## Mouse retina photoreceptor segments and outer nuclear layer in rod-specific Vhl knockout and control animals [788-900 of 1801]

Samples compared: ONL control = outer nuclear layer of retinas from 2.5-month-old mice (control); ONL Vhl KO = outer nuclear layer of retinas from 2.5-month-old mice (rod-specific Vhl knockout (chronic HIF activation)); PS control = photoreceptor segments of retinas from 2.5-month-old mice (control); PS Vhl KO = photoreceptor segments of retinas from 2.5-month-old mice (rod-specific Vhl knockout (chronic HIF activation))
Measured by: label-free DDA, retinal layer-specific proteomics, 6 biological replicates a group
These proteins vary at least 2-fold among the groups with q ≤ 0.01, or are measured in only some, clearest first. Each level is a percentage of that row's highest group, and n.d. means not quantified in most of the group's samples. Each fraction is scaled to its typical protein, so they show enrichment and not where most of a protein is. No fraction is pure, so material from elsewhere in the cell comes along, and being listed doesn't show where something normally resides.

gene	ONL control	ONL Vhl KO	PS control	PS Vhl KO
Naa20	53	15	100	82
Synpr	90	100	23	31
Cycs	18	20	98	100
Creb1	100	100	12	10
Hpf1	98	100	22	16
Afg2a	13	17	100	72
Wapl	95	100	30	25
Nt5c3a	24	36	100	94
Hmga1	93	100	31	26
IntS13	100	69	18	16
Dpp9	24	16	100	86
Gtf2i	93	100	21	25
Pabpc1	31	32	100	98
Echs1	30	31	100	81
Cox6c	13	17	100	92
Hsd17b10	29	26	100	88
Snrpd3	86	100	26	13
Tapt1	96	100	22	19
Ush2A	12	15	91	100
Slc7a8	100	88	22	23
Nup107	99	100	13	11
Nr2e3	100	98	35	28
Ttyh1	100	87	23	25
Zcchc8	100	59	18	7
Cep43	n.d.	9	100	99
Hk1	24	26	64	100
Flna	87	100	22	13
Sarm1	28	21	100	69
Ak3	18	27	100	78
Thap11	100	90	15	n.d.
Ift172	17	8	90	100
Pygb	100	94	29	29
Lsamp	100	85	17	18
Sv2b	86	100	21	19
Ndufa7	20	9	100	75
Hax1	22	9	100	99
Gabpb1	57	100	12	n.d.
Cdc5l	89	100	14	15
Hnrnpll	100	91	18	16
Anp32e	100	88	32	25
Cyb5b	34	31	100	92
Anp32a	95	100	26	27
Lrp1	29	28	98	100
Cox6b1	26	30	100	92
Ift22	28	14	100	77
Celf2	79	100	25	30
Nup93	83	100	25	19
Gde1	92	100	27	33
B9d2	28	15	100	78
Rmnd1	28	10	100	82
Nfasc	100	92	14	39
Mcat	12	n.d.	100	53
Cirbp	100	86	32	25
Ndufa6	12	15	100	54
Ndufb10	12	12	100	73
Lin7a	57	100	8	n.d.
Hsd17b8	31	27	97	100
Smarcc2	91	100	26	24
Rbm3	100	79	36	22
Nudt21	40	100	11	10
Asah1	100	88	24	18
Exosc8	100	100	16	24
Mtch1	27	18	96	100
Tbl1x	100	83	16	18
Mras	100	85	31	8
Brf1	100	61	17	13
Palm	85	100	20	21
Dnm2	28	18	100	63
Engase	86	100	17	25
Cadm2	100	90	23	21
Rbm8a	100	93	24	21
Pnn	100	97	31	31
Ndufb11	26	12	100	84
Cetn2	23	19	100	89
Chd7	99	100	15	n.d.
Macrod1	12	19	100	89
Naxd	40	27	100	86
Hmg20a	69	100	16	11
Ndufa11	27	24	100	100
Uchl1	61	100	18	13
Lmnb2	100	91	28	29
Gcsh	18	n.d.	100	68
Prdx3	30	24	100	70
Cspg5	24	24	76	100
Msh6	100	100	18	11
Zbtb7a	100	93	11	n.d.
Emc8	28	35	100	93
Gns	100	96	12	13
Amacr	27	24	100	84
Map9	87	100	25	32
Prkcsh	100	88	26	26
Magohb	76	100	29	18
Znf207	79	100	13	n.d.
Tbcb	23	26	91	100
Cxadr	100	96	17	41
Ppp1r10	100	83	n.d.	15
Fbxo2	100	85	24	16
Vwa8	16	9	100	66
Fundc2	39	23	100	100
Hspa14	27	22	100	88
Cnn3	84	100	26	39
Nup133	96	100	16	20
Snu13	49	100	10	11
Irf3	16	20	87	100
Flywch1	100	39	n.d.	15
Psmc5	29	26	100	75
Acadsb	28	26	100	94
Eef1a2	100	74	15	13
Cul4b	91	100	26	21
Gmeb2	80	100	22	25
Mtfr1l	28	28	100	94
Yes1	100	60	71	13
Gcat	22	22	100	93